Proteins in extracellular vesicles from human cardiac progenitor cells and SKOV-3 ovarian cancer cells (1 to 216 of 432)

Extracellular vesicles were isolated by size exclusion chromatography from the serum-free conditioned medium of human fetal heart-derived cardiac progenitor cells. The cells had been exposed for 24 h to vehicle (DMSO) or to 1 µM calcium ionophore A23187, a drug that floods cells with calcium and is often used to boost vesicle release, although here it did not increase release. Vesicles from ionophore-treated cells lost the ability of normal progenitor-cell vesicles to activate endothelial signalling and migration. Vesicles from SKOV-3 ovarian adenocarcinoma cells served as a non-stem-cell comparison.

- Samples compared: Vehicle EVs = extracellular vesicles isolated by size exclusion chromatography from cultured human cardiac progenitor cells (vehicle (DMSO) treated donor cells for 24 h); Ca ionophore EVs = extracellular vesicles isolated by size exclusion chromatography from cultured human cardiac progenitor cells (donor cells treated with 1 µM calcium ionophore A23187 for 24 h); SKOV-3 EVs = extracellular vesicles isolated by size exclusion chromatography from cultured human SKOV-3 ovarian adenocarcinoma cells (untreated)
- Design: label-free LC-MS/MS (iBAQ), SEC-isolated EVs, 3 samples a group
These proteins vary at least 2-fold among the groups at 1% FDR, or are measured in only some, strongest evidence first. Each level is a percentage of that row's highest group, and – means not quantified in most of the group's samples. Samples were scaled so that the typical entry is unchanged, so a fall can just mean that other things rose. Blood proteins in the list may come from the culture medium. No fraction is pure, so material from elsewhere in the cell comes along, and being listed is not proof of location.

PAPPA (Pappalysin-1): Vehicle EVs = 100, Ca ionophore EVs = 2, SKOV-3 EVs = <1; SRGN (Serglycin): Vehicle EVs = 100, Ca ionophore EVs = <1, SKOV-3 EVs = <1; COL6A3 (Collagen alpha-3(VI) chain): Vehicle EVs = 100, Ca ionophore EVs = 1, SKOV-3 EVs = <1; DCN (Decorin): Vehicle EVs = 100, Ca ionophore EVs = –, SKOV-3 EVs = <1; COL6A2 (Collagen alpha-2(VI) chain): Vehicle EVs = 100, Ca ionophore EVs = 3, SKOV-3 EVs = <1; ITGB4 (Integrin beta-4): Vehicle EVs = –, Ca ionophore EVs = <1, SKOV-3 EVs = 100; ANXA6 (Annexin A6): Vehicle EVs = 100, Ca ionophore EVs = 90, SKOV-3 EVs = <1; LTBP1 (Latent-transforming growth factor beta-binding protein 1): Vehicle EVs = 100, Ca ionophore EVs = <1, SKOV-3 EVs = <1; PXDN (Peroxidasin homolog): Vehicle EVs = 100, Ca ionophore EVs = 2, SKOV-3 EVs = <1; LAMC2 (Laminin subunit gamma-2): Vehicle EVs = –, Ca ionophore EVs = <1, SKOV-3 EVs = 100; COL12A1 (Collagen alpha-1(XII) chain): Vehicle EVs = 100, Ca ionophore EVs = 2, SKOV-3 EVs = <1; TNFAIP6 (Tumor necrosis factor-inducible gene 6 protein): Vehicle EVs = 100, Ca ionophore EVs = <1, SKOV-3 EVs = –; LAMA4 (Laminin subunit alpha-4): Vehicle EVs = 100, Ca ionophore EVs = <1, SKOV-3 EVs = <1; APP (Amyloid-beta precursor protein): Vehicle EVs = 100, Ca ionophore EVs = <1, SKOV-3 EVs = <1; DDX21 (Nucleolar RNA helicase 2): Vehicle EVs = <1, Ca ionophore EVs = 100, SKOV-3 EVs = 3; PTX3 (Pentraxin-related protein PTX3): Vehicle EVs = 100, Ca ionophore EVs = 9, SKOV-3 EVs = <1; PLOD2 (Procollagen-lysine,2-oxoglutarate 5-dioxygenase 2): Vehicle EVs = 100, Ca ionophore EVs = 37, SKOV-3 EVs = <1; LAMA5 (Laminin subunit alpha-5): Vehicle EVs = 77, Ca ionophore EVs = <1, SKOV-3 EVs = 100; SDC1 (Syndecan-1): Vehicle EVs = 2, Ca ionophore EVs = <1, SKOV-3 EVs = 100; LGALS1 (Galectin-1): Vehicle EVs = 100, Ca ionophore EVs = 43, SKOV-3 EVs = 1; HAPLN1 (Hyaluronan and proteoglycan link protein 1): Vehicle EVs = 100, Ca ionophore EVs = 6, SKOV-3 EVs = <1; LAMC1 (Laminin subunit gamma-1): Vehicle EVs = 100, Ca ionophore EVs = 1, SKOV-3 EVs = 10; PTPRK (Receptor-type tyrosine-protein phosphatase kappa): Vehicle EVs = 100, Ca ionophore EVs = <1, SKOV-3 EVs = –; TINAGL1 (Tubulointerstitial nephritis antigen-like): Vehicle EVs = –, Ca ionophore EVs = 1, SKOV-3 EVs = 100; SLC7A2 (Cationic amino acid transporter 2): Vehicle EVs = 100, Ca ionophore EVs = 1, SKOV-3 EVs = –; COL5A1 (Collagen alpha-1(V) chain): Vehicle EVs = 100, Ca ionophore EVs = <1, SKOV-3 EVs = <1; ADAMTS12 (A disintegrin and metalloproteinase with thrombospondin motifs 12): Vehicle EVs = 100, Ca ionophore EVs = <1, SKOV-3 EVs = <1; EDIL3 (EGF-like repeat and discoidin I-like domain-containing protein 3): Vehicle EVs = 100, Ca ionophore EVs = 2, SKOV-3 EVs = –; NRP1 (Neuropilin-1): Vehicle EVs = 100, Ca ionophore EVs = 3, SKOV-3 EVs = <1.
SRPK1 (SRSF protein kinase 1): Vehicle EVs = –, Ca ionophore EVs = 100, SKOV-3 EVs = <1; PAPSS2 (Bifunctional 3'-phosphoadenosine 5'-phosphosulfate synthase 2): Vehicle EVs = 9, Ca ionophore EVs = 100, SKOV-3 EVs = 1; BGN (Biglycan): Vehicle EVs = 100, Ca ionophore EVs = –, SKOV-3 EVs = <1; EMILIN1 (EMILIN-1): Vehicle EVs = 100, Ca ionophore EVs = <1, SKOV-3 EVs = –; ITGA11 (Integrin alpha-11): Vehicle EVs = 100, Ca ionophore EVs = <1, SKOV-3 EVs = –; RPL10A (Large ribosomal subunit protein uL1): Vehicle EVs = 5, Ca ionophore EVs = 100, SKOV-3 EVs = 1; VAT1 (Synaptic vesicle membrane protein VAT-1 homolog): Vehicle EVs = 100, Ca ionophore EVs = 2, SKOV-3 EVs = 15; CSNK2A1/CSNK2A3 (Casein kinase II subunit alpha): Vehicle EVs = 24, Ca ionophore EVs = <1, SKOV-3 EVs = 100; NID2 (Nidogen-2): Vehicle EVs = 100, Ca ionophore EVs = <1, SKOV-3 EVs = –; SERBP1 (SERPINE1 mRNA-binding protein 1): Vehicle EVs = 1, Ca ionophore EVs = 100, SKOV-3 EVs = 6; LRRC17 (Leucine-rich repeat-containing protein 17): Vehicle EVs = 100, Ca ionophore EVs = 2, SKOV-3 EVs = –; SRPX (Sushi repeat-containing protein SRPX): Vehicle EVs = 100, Ca ionophore EVs = 1, SKOV-3 EVs = –; ATP1B3 (Sodium/potassium-transporting ATPase subunit beta-3): Vehicle EVs = 100, Ca ionophore EVs = 2, SKOV-3 EVs = 95; LRPPRC (Leucine-rich PPR motif-containing protein, mitochondrial): Vehicle EVs = 1, Ca ionophore EVs = 19, SKOV-3 EVs = 100; AGRN (Agrin): Vehicle EVs = 66, Ca ionophore EVs = 2, SKOV-3 EVs = 100; TGFBI (Transforming growth factor-beta-induced protein ig-h3): Vehicle EVs = 100, Ca ionophore EVs = 2, SKOV-3 EVs = 2; FLT1 (Vascular endothelial growth factor receptor 1): Vehicle EVs = 100, Ca ionophore EVs = 1, SKOV-3 EVs = –; COL6A1 (Collagen alpha-1(VI) chain): Vehicle EVs = 100, Ca ionophore EVs = 2, SKOV-3 EVs = 1; TNC (Tenascin): Vehicle EVs = 100, Ca ionophore EVs = 4, SKOV-3 EVs = 2; CNP (2',3'-cyclic-nucleotide 3'-phosphodiesterase): Vehicle EVs = 100, Ca ionophore EVs = 2, SKOV-3 EVs = 23; HLA-C (HLA class I histocompatibility antigen, C alpha chain): Vehicle EVs = 18, Ca ionophore EVs = 2, SKOV-3 EVs = 100; MFGE8 (Lactadherin): Vehicle EVs = 100, Ca ionophore EVs = 1, SKOV-3 EVs = 33; ITGA2 (Integrin alpha-2): Vehicle EVs = 100, Ca ionophore EVs = 5, SKOV-3 EVs = 2; NCL (Nucleolin): Vehicle EVs = 7, Ca ionophore EVs = 100, SKOV-3 EVs = 1; PARP1 (Poly [ADP-ribose] polymerase 1): Vehicle EVs = 30, Ca ionophore EVs = 100, SKOV-3 EVs = 2; POSTN (Periostin): Vehicle EVs = 100, Ca ionophore EVs = 2, SKOV-3 EVs = 1; RPL23A (Large ribosomal subunit protein uL23): Vehicle EVs = 3, Ca ionophore EVs = 100, SKOV-3 EVs = 2; TTLL12 (Tubulin--tyrosine ligase-like protein 12): Vehicle EVs = 1, Ca ionophore EVs = 6, SKOV-3 EVs = 100; EPHB2 (Ephrin type-B receptor 2): Vehicle EVs = 100, Ca ionophore EVs = –, SKOV-3 EVs = <1.
TSG101 (Tumor susceptibility gene 101 protein): Vehicle EVs = 100, Ca ionophore EVs = 32, SKOV-3 EVs = 2; LAMB1 (Laminin subunit beta-1): Vehicle EVs = 100, Ca ionophore EVs = 2, SKOV-3 EVs = 10; TSPAN9 (Tetraspanin-9): Vehicle EVs = 100, Ca ionophore EVs = 3, SKOV-3 EVs = 2; CD2AP (CD2-associated protein): Vehicle EVs = 100, Ca ionophore EVs = 1, SKOV-3 EVs = 7; VARS1 (Valine--tRNA ligase): Vehicle EVs = <1, Ca ionophore EVs = 100, SKOV-3 EVs = 15; CLIC1 (Chloride intracellular channel protein 1): Vehicle EVs = 100, Ca ionophore EVs = 2, SKOV-3 EVs = 3; RRBP1 (Ribosome-binding protein 1): Vehicle EVs = 8, Ca ionophore EVs = 100, SKOV-3 EVs = 2; SERPINB2 (Plasminogen activator inhibitor 2): Vehicle EVs = –, Ca ionophore EVs = 2, SKOV-3 EVs = 100; HNRNPR (Heterogeneous nuclear ribonucleoprotein R): Vehicle EVs = 2, Ca ionophore EVs = 100, SKOV-3 EVs = 6; MAL2 (Protein MAL2): Vehicle EVs = –, Ca ionophore EVs = 2, SKOV-3 EVs = 100; GPC1 (Glypican-1): Vehicle EVs = 38, Ca ionophore EVs = 3, SKOV-3 EVs = 100; SRC (Proto-oncogene tyrosine-protein kinase Src): Vehicle EVs = 100, Ca ionophore EVs = 2, SKOV-3 EVs = 46; RFTN1 (Raftlin): Vehicle EVs = 100, Ca ionophore EVs = 2, SKOV-3 EVs = –; RELN (Reelin): Vehicle EVs = 100, Ca ionophore EVs = 2, SKOV-3 EVs = 4; LAMA3 (Laminin subunit alpha-3): Vehicle EVs = –, Ca ionophore EVs = 2, SKOV-3 EVs = 100; PHLDA2 (Pleckstrin homology-like domain family A member 2): Vehicle EVs = 2, Ca ionophore EVs = –, SKOV-3 EVs = 100; ITGA4 (Integrin alpha-4): Vehicle EVs = 100, Ca ionophore EVs = 2, SKOV-3 EVs = –; ARHGDIB (Rho GDP-dissociation inhibitor 2): Vehicle EVs = 100, Ca ionophore EVs = 2, SKOV-3 EVs = 7; EGFR (Epidermal growth factor receptor): Vehicle EVs = 10, Ca ionophore EVs = 3, SKOV-3 EVs = 100; KIRREL1 (Kin of IRRE-like protein 1): Vehicle EVs = 100, Ca ionophore EVs = –, SKOV-3 EVs = 2; BASP1 (Brain acid soluble protein 1): Vehicle EVs = 100, Ca ionophore EVs = 13, SKOV-3 EVs = 2; DDX17 (Probable ATP-dependent RNA helicase DDX17): Vehicle EVs = 2, Ca ionophore EVs = 100, SKOV-3 EVs = 20; HNRNPA1/HNRNPA1L2 (Heterogeneous nuclear ribonucleoprotein A1): Vehicle EVs = 1, Ca ionophore EVs = 100, SKOV-3 EVs = 8; S100A14 (Protein S100-A14): Vehicle EVs = –, Ca ionophore EVs = 3, SKOV-3 EVs = 100; CXADR (Coxsackievirus and adenovirus receptor): Vehicle EVs = 100, Ca ionophore EVs = –, SKOV-3 EVs = 3; STOM (Stomatin): Vehicle EVs = 100, Ca ionophore EVs = 3, SKOV-3 EVs = 2; NOTCH2 (Neurogenic locus notch homolog protein 2): Vehicle EVs = 100, Ca ionophore EVs = 3, SKOV-3 EVs = 39; RAB8A (Ras-related protein Rab-8A): Vehicle EVs = 100, Ca ionophore EVs = 3, SKOV-3 EVs = 38; TSPAN14 (Tetraspanin-14): Vehicle EVs = 100, Ca ionophore EVs = 2, SKOV-3 EVs = 7.
MARS1 (Methionine--tRNA ligase, cytoplasmic): Vehicle EVs = 3, Ca ionophore EVs = 100, SKOV-3 EVs = 49; NECTIN2 (Nectin-2): Vehicle EVs = 100, Ca ionophore EVs = 2, SKOV-3 EVs = 16; GJA1 (Gap junction alpha-1 protein): Vehicle EVs = 100, Ca ionophore EVs = 2, SKOV-3 EVs = –; PLSCR3 (Phospholipid scramblase 3): Vehicle EVs = 100, Ca ionophore EVs = –, SKOV-3 EVs = 2; NOP56 (Nucleolar protein 56): Vehicle EVs = 3, Ca ionophore EVs = 100, SKOV-3 EVs = 23; YWHAG (14-3-3 protein gamma): Vehicle EVs = 100, Ca ionophore EVs = 3, SKOV-3 EVs = 47; MPZL1 (Myelin protein zero-like protein 1): Vehicle EVs = 100, Ca ionophore EVs = 5, SKOV-3 EVs = 3; MMP14 (Matrix metalloproteinase-14): Vehicle EVs = 100, Ca ionophore EVs = 8, SKOV-3 EVs = 2; SLC39A10 (Zinc transporter ZIP10): Vehicle EVs = 100, Ca ionophore EVs = –, SKOV-3 EVs = 2; ITGA6 (Integrin alpha-6): Vehicle EVs = 10, Ca ionophore EVs = 4, SKOV-3 EVs = 100; LRP1 (Prolow-density lipoprotein receptor-related protein 1): Vehicle EVs = 100, Ca ionophore EVs = –, SKOV-3 EVs = 3; ATP2B1 (Plasma membrane calcium-transporting ATPase 1): Vehicle EVs = 100, Ca ionophore EVs = 2, SKOV-3 EVs = 9; RPS18 (Small ribosomal subunit protein uS13): Vehicle EVs = 3, Ca ionophore EVs = 100, SKOV-3 EVs = 4; PSME4 (Proteasome activator complex subunit 4): Vehicle EVs = –, Ca ionophore EVs = 3, SKOV-3 EVs = 100; CSDE1 (Cold shock domain-containing protein E1): Vehicle EVs = 2, Ca ionophore EVs = 100, SKOV-3 EVs = 26; PSMD13 (26S proteasome non-ATPase regulatory subunit 13): Vehicle EVs = 5, Ca ionophore EVs = 100, SKOV-3 EVs = 18; THBS1 (Thrombospondin-1): Vehicle EVs = 100, Ca ionophore EVs = 4, SKOV-3 EVs = 14; HLA-B (HLA class I histocompatibility antigen, B alpha chain): Vehicle EVs = 13, Ca ionophore EVs = 4, SKOV-3 EVs = 100; EIF3I (Eukaryotic translation initiation factor 3 subunit I): Vehicle EVs = 4, Ca ionophore EVs = 100, SKOV-3 EVs = 64; HNRNPA2B1 (Heterogeneous nuclear ribonucleoproteins A2/B1): Vehicle EVs = 5, Ca ionophore EVs = 100, SKOV-3 EVs = 19; EFNB1 (Ephrin-B1): Vehicle EVs = 100, Ca ionophore EVs = 2, SKOV-3 EVs = 31; RPLP0/RPLP0P6 (Large ribosomal subunit protein uL10): Vehicle EVs = 4, Ca ionophore EVs = 100, SKOV-3 EVs = 7; CLU (Clusterin): Vehicle EVs = 6, Ca ionophore EVs = 3, SKOV-3 EVs = 100; BSG (Basigin): Vehicle EVs = 100, Ca ionophore EVs = 4, SKOV-3 EVs = 54; GNAS (Guanine nucleotide-binding protein G(s) subunit alpha isoforms XLas): Vehicle EVs = 100, Ca ionophore EVs = 5, SKOV-3 EVs = 7; HYOU1 (Hypoxia up-regulated protein 1): Vehicle EVs = 20, Ca ionophore EVs = 100, SKOV-3 EVs = 5; FAT1 (Protocadherin Fat 1): Vehicle EVs = 39, Ca ionophore EVs = 3, SKOV-3 EVs = 100; ALDH1A3 (Retinaldehyde dehydrogenase 3): Vehicle EVs = 5, Ca ionophore EVs = 10, SKOV-3 EVs = 100; ARRDC1 (Arrestin domain-containing protein 1): Vehicle EVs = 100, Ca ionophore EVs = 4, SKOV-3 EVs = 39.
PRDX2 (Peroxiredoxin-2): Vehicle EVs = 91, Ca ionophore EVs = 3, SKOV-3 EVs = 100; SLC39A14 (Metal cation symporter ZIP14): Vehicle EVs = 100, Ca ionophore EVs = 8, SKOV-3 EVs = 5; ACO1 (Cytoplasmic aconitate hydratase): Vehicle EVs = 100, Ca ionophore EVs = 52, SKOV-3 EVs = 3; ABCF1 (ATP-binding cassette sub-family F member 1): Vehicle EVs = 4, Ca ionophore EVs = 100, SKOV-3 EVs = 50; DDX3X/DDX3Y (ATP-dependent RNA helicase DDX3X): Vehicle EVs = –, Ca ionophore EVs = 100, SKOV-3 EVs = 5; SLC38A2 (Sodium-coupled neutral amino acid symporter 2): Vehicle EVs = 100, Ca ionophore EVs = 4, SKOV-3 EVs = 16; PPAT (Amidophosphoribosyltransferase): Vehicle EVs = 4, Ca ionophore EVs = 100, SKOV-3 EVs = 82; DIP2B (Disco-interacting protein 2 homolog B): Vehicle EVs = 100, Ca ionophore EVs = 5, SKOV-3 EVs = 29; DPYSL3 (Dihydropyrimidinase-related protein 3): Vehicle EVs = 37, Ca ionophore EVs = 100, SKOV-3 EVs = 6; SRI (Sorcin): Vehicle EVs = 3, Ca ionophore EVs = 100, SKOV-3 EVs = 5; PSMC1 (26S proteasome regulatory subunit 4): Vehicle EVs = 5, Ca ionophore EVs = 100, SKOV-3 EVs = 24; UBR4 (E3 ubiquitin-protein ligase UBR4): Vehicle EVs = 2, Ca ionophore EVs = 8, SKOV-3 EVs = 100; NT5E (5'-nucleotidase): Vehicle EVs = 100, Ca ionophore EVs = 3, SKOV-3 EVs = 13; COL4A2 (Collagen alpha-2(IV) chain): Vehicle EVs = 100, Ca ionophore EVs = 3, SKOV-3 EVs = 5; LANCL2 (LanC-like protein 2): Vehicle EVs = 5, Ca ionophore EVs = –, SKOV-3 EVs = 100; KRT18 (Keratin, type I cytoskeletal 18): Vehicle EVs = 2, Ca ionophore EVs = 17, SKOV-3 EVs = 100; EHD2 (EH domain-containing protein 2): Vehicle EVs = 100, Ca ionophore EVs = 3, SKOV-3 EVs = 20; HDLBP (Vigilin): Vehicle EVs = 5, Ca ionophore EVs = 100, SKOV-3 EVs = 4; HLA-A (HLA class I histocompatibility antigen, A alpha chain): Vehicle EVs = 60, Ca ionophore EVs = 6, SKOV-3 EVs = 100; PLXNB2 (Plexin-B2): Vehicle EVs = 100, Ca ionophore EVs = 5, SKOV-3 EVs = 24; UGDH (UDP-glucose 6-dehydrogenase): Vehicle EVs = 5, Ca ionophore EVs = 100, SKOV-3 EVs = 32; PSMD6 (26S proteasome non-ATPase regulatory subunit 6): Vehicle EVs = 4, Ca ionophore EVs = 100, SKOV-3 EVs = 40; NONO (Non-POU domain-containing octamer-binding protein): Vehicle EVs = 5, Ca ionophore EVs = 100, SKOV-3 EVs = 25; CDCP1 (CUB domain-containing protein 1): Vehicle EVs = 100, Ca ionophore EVs = 4, SKOV-3 EVs = 13; MYH9 (Myosin-9): Vehicle EVs = 28, Ca ionophore EVs = 100, SKOV-3 EVs = 7; ATP1B1 (Sodium/potassium-transporting ATPase subunit beta-1): Vehicle EVs = 98, Ca ionophore EVs = 6, SKOV-3 EVs = 100; GNB1 (Guanine nucleotide-binding protein G(I)/G(S)/G(T) subunit beta-1): Vehicle EVs = 100, Ca ionophore EVs = 4, SKOV-3 EVs = 12; FGFBP1 (Fibroblast growth factor-binding protein 1): Vehicle EVs = –, Ca ionophore EVs = 4, SKOV-3 EVs = 100; CD44 (CD44 antigen): Vehicle EVs = 100, Ca ionophore EVs = 7, SKOV-3 EVs = 8.
FAT2 (Protocadherin Fat 2): Vehicle EVs = 6, Ca ionophore EVs = –, SKOV-3 EVs = 100; MAP4K4 (Mitogen-activated protein kinase kinase kinase kinase 4): Vehicle EVs = 100, Ca ionophore EVs = 7, SKOV-3 EVs = 22; PTGFRN (Prostaglandin F2 receptor negative regulator): Vehicle EVs = 100, Ca ionophore EVs = 4, SKOV-3 EVs = 18; SAR1B (Small COPII coat GTPase SAR1B): Vehicle EVs = 7, Ca ionophore EVs = 100, SKOV-3 EVs = 7; CYFIP1 (Cytoplasmic FMR1-interacting protein 1): Vehicle EVs = 69, Ca ionophore EVs = 5, SKOV-3 EVs = 100; RPL15 (Large ribosomal subunit protein eL15): Vehicle EVs = 4, Ca ionophore EVs = 100, SKOV-3 EVs = 4; NUMA1 (Nuclear mitotic apparatus protein 1): Vehicle EVs = 4, Ca ionophore EVs = 100, SKOV-3 EVs = 49; HSPG2 (Basement membrane-specific heparan sulfate proteoglycan core protein): Vehicle EVs = 25, Ca ionophore EVs = 5, SKOV-3 EVs = 100; SEPTIN11/SEPTIN6 (Septin-11): Vehicle EVs = 5, Ca ionophore EVs = 100, SKOV-3 EVs = 14; FN1 (Fibronectin): Vehicle EVs = 100, Ca ionophore EVs = 5, SKOV-3 EVs = 6; RECQL (ATP-dependent DNA helicase Q1): Vehicle EVs = 4, Ca ionophore EVs = 89, SKOV-3 EVs = 100; CEMIP2 (Cell surface hyaluronidase CEMIP2): Vehicle EVs = 100, Ca ionophore EVs = 4, SKOV-3 EVs = –; HSPA9 (Stress-70 protein, mitochondrial): Vehicle EVs = 5, Ca ionophore EVs = 81, SKOV-3 EVs = 100; GIPC1 (PDZ domain-containing protein GIPC1): Vehicle EVs = 100, Ca ionophore EVs = 7, SKOV-3 EVs = 30; JAM3 (Junctional adhesion molecule C): Vehicle EVs = 100, Ca ionophore EVs = 6, SKOV-3 EVs = –; PRDX6 (Peroxiredoxin-6): Vehicle EVs = 100, Ca ionophore EVs = 7, SKOV-3 EVs = 52; LGALS3BP (Galectin-3-binding protein): Vehicle EVs = 94, Ca ionophore EVs = 6, SKOV-3 EVs = 100; RPS5 (Small ribosomal subunit protein uS7): Vehicle EVs = 8, Ca ionophore EVs = 100, SKOV-3 EVs = 53; MCAM (Cell surface glycoprotein MUC18): Vehicle EVs = 100, Ca ionophore EVs = 5, SKOV-3 EVs = –; TOP2A (DNA topoisomerase 2-alpha): Vehicle EVs = 4, Ca ionophore EVs = 11, SKOV-3 EVs = 100; ITGB6 (Integrin beta-6): Vehicle EVs = 100, Ca ionophore EVs = 5, SKOV-3 EVs = 21; MCM5 (DNA replication licensing factor MCM5): Vehicle EVs = 5, Ca ionophore EVs = –, SKOV-3 EVs = 100; PDCD6IP (Programmed cell death 6-interacting protein): Vehicle EVs = 100, Ca ionophore EVs = 18, SKOV-3 EVs = 5; EPRS1 (Bifunctional glutamate/proline--tRNA ligase): Vehicle EVs = 8, Ca ionophore EVs = 100, SKOV-3 EVs = 11; HSPH1 (Heat shock protein 105 kDa): Vehicle EVs = 7, Ca ionophore EVs = 25, SKOV-3 EVs = 100; RRAS (Ras-related protein R-Ras): Vehicle EVs = 100, Ca ionophore EVs = 6, SKOV-3 EVs = 24; FARSA (Phenylalanine--tRNA ligase alpha subunit): Vehicle EVs = 5, Ca ionophore EVs = 100, SKOV-3 EVs = 43; PABPC4 (Polyadenylate-binding protein 4): Vehicle EVs = 25, Ca ionophore EVs = 100, SKOV-3 EVs = 6; RPS2 (Small ribosomal subunit protein uS5): Vehicle EVs = 4, Ca ionophore EVs = 100, SKOV-3 EVs = 26.
ILF3 (Interleukin enhancer-binding factor 3): Vehicle EVs = 19, Ca ionophore EVs = 100, SKOV-3 EVs = 5; APOBEC3B (DNA dC->dU-editing enzyme APOBEC-3B): Vehicle EVs = 5, Ca ionophore EVs = –, SKOV-3 EVs = 100; CSRP1 (Cysteine and glycine-rich protein 1): Vehicle EVs = 100, Ca ionophore EVs = 93, SKOV-3 EVs = 7; UBTD1 (Ubiquitin domain-containing protein 1): Vehicle EVs = 100, Ca ionophore EVs = –, SKOV-3 EVs = 6; CALM3/CALM2/CALM1 (Calmodulin-3): Vehicle EVs = 100, Ca ionophore EVs = 7, SKOV-3 EVs = 90; ITGAV (Integrin alpha-V): Vehicle EVs = 100, Ca ionophore EVs = 7, SKOV-3 EVs = 8; EXOC4 (Exocyst complex component 4): Vehicle EVs = 5, Ca ionophore EVs = 100, SKOV-3 EVs = 23; HSPA1B/HSPA1A (Heat shock 70 kDa protein 1B): Vehicle EVs = 81, Ca ionophore EVs = 9, SKOV-3 EVs = 100; COLGALT1 (Procollagen galactosyltransferase 1): Vehicle EVs = 98, Ca ionophore EVs = 100, SKOV-3 EVs = 8; CTNNA1 (Catenin alpha-1): Vehicle EVs = 100, Ca ionophore EVs = 9, SKOV-3 EVs = 91; HDAC2 (Histone deacetylase 2): Vehicle EVs = 17, Ca ionophore EVs = 5, SKOV-3 EVs = 100; CD151 (CD151 antigen): Vehicle EVs = 100, Ca ionophore EVs = –, SKOV-3 EVs = 7; CTPS1 (CTP synthase 1): Vehicle EVs = 8, Ca ionophore EVs = 100, SKOV-3 EVs = 10; CD99 (CD99 antigen): Vehicle EVs = 25, Ca ionophore EVs = 100, SKOV-3 EVs = 3; CD81 (CD81 antigen): Vehicle EVs = 100, Ca ionophore EVs = 8, SKOV-3 EVs = 6; GNAI2 (Guanine nucleotide-binding protein G(i) subunit alpha-2): Vehicle EVs = 100, Ca ionophore EVs = 8, SKOV-3 EVs = 12; RPS6 (Small ribosomal subunit protein eS6): Vehicle EVs = 10, Ca ionophore EVs = 100, SKOV-3 EVs = 9; UBA52/RPS27A/UBB/… (Ubiquitin-ribosomal protein eL40 fusion protein): Vehicle EVs = 100, Ca ionophore EVs = 13, SKOV-3 EVs = 5; SF3B3 (Splicing factor 3B subunit 3): Vehicle EVs = 7, Ca ionophore EVs = 20, SKOV-3 EVs = 100; LCP1 (Plastin-2): Vehicle EVs = 8, Ca ionophore EVs = –, SKOV-3 EVs = 100; EPHA2 (Ephrin type-A receptor 2): Vehicle EVs = 100, Ca ionophore EVs = 7, SKOV-3 EVs = 28; EVA1B (Protein eva-1 homolog B): Vehicle EVs = 100, Ca ionophore EVs = 10, SKOV-3 EVs = 8; DHX9 (ATP-dependent RNA helicase A): Vehicle EVs = 8, Ca ionophore EVs = 100, SKOV-3 EVs = 83; COL7A1 (Collagen alpha-1(VII) chain): Vehicle EVs = 100, Ca ionophore EVs = –, SKOV-3 EVs = 5; CTNNB1 (Catenin beta-1): Vehicle EVs = 96, Ca ionophore EVs = 8, SKOV-3 EVs = 100; PRKDC (DNA-dependent protein kinase catalytic subunit): Vehicle EVs = 10, Ca ionophore EVs = 100, SKOV-3 EVs = 11; NCS1 (Neuronal calcium sensor 1): Vehicle EVs = 100, Ca ionophore EVs = –, SKOV-3 EVs = 9; EFTUD2 (116 kDa U5 small nuclear ribonucleoprotein component): Vehicle EVs = 100, Ca ionophore EVs = 4, SKOV-3 EVs = 50; FUS (RNA-binding protein FUS): Vehicle EVs = 4, Ca ionophore EVs = 100, SKOV-3 EVs = 8.
RAP1B/RAP1BL (Ras-related protein Rap-1b): Vehicle EVs = 100, Ca ionophore EVs = 6, SKOV-3 EVs = 27; PA2G4 (Proliferation-associated protein 2G4): Vehicle EVs = 12, Ca ionophore EVs = 100, SKOV-3 EVs = 9; RPL27 (Large ribosomal subunit protein eL27): Vehicle EVs = 5, Ca ionophore EVs = 100, SKOV-3 EVs = 31; CYRIB (CYFIP-related Rac1 interactor B): Vehicle EVs = 80, Ca ionophore EVs = 10, SKOV-3 EVs = 100; VPS37B (Vacuolar protein sorting-associated protein 37B): Vehicle EVs = 43, Ca ionophore EVs = 100, SKOV-3 EVs = 6; RPL29 (Large ribosomal subunit protein eL29): Vehicle EVs = 11, Ca ionophore EVs = 100, SKOV-3 EVs = 8; BAG3 (BAG family molecular chaperone regulator 3): Vehicle EVs = 10, Ca ionophore EVs = 9, SKOV-3 EVs = 100; GLIPR2 (Golgi-associated plant pathogenesis-related protein 1): Vehicle EVs = 100, Ca ionophore EVs = 10, SKOV-3 EVs = 5; STXBP3 (Syntaxin-binding protein 3): Vehicle EVs = 100, Ca ionophore EVs = 5, SKOV-3 EVs = 22; RALA (Ras-related protein Ral-A): Vehicle EVs = 100, Ca ionophore EVs = 10, SKOV-3 EVs = 9; ABCE1 (ATP-binding cassette sub-family E member 1): Vehicle EVs = 7, Ca ionophore EVs = 100, SKOV-3 EVs = 30; PPP1CA (Serine/threonine-protein phosphatase PP1-alpha catalytic subunit): Vehicle EVs = 5, Ca ionophore EVs = 93, SKOV-3 EVs = 100; HDAC1 (Histone deacetylase 1): Vehicle EVs = 5, Ca ionophore EVs = 6, SKOV-3 EVs = 100.

Vesicles from vehicle-treated progenitor cells are richest in secreted and extracellular matrix proteins such as collagens VI, XII and V, decorin, laminins α4 and γ1, pappalysin-1, TNFAIP6 and PTX3. Vesicles from ionophore-treated cells instead carry more ribosomal, nucleolar, RNA-binding and glycolytic proteins (RPS5, DDX21, HNRNPA3, ALDOA), while SKOV-3 vesicles carry epithelial basement-membrane and adhesion proteins such as LAMC2, integrin β4 and syndecan-1. Size exclusion preparations also contain co-isolated soluble proteins, the progenitor-cell replicates are repeat preparations from a single donor, and SKOV-3 cells were conditioned in a different medium.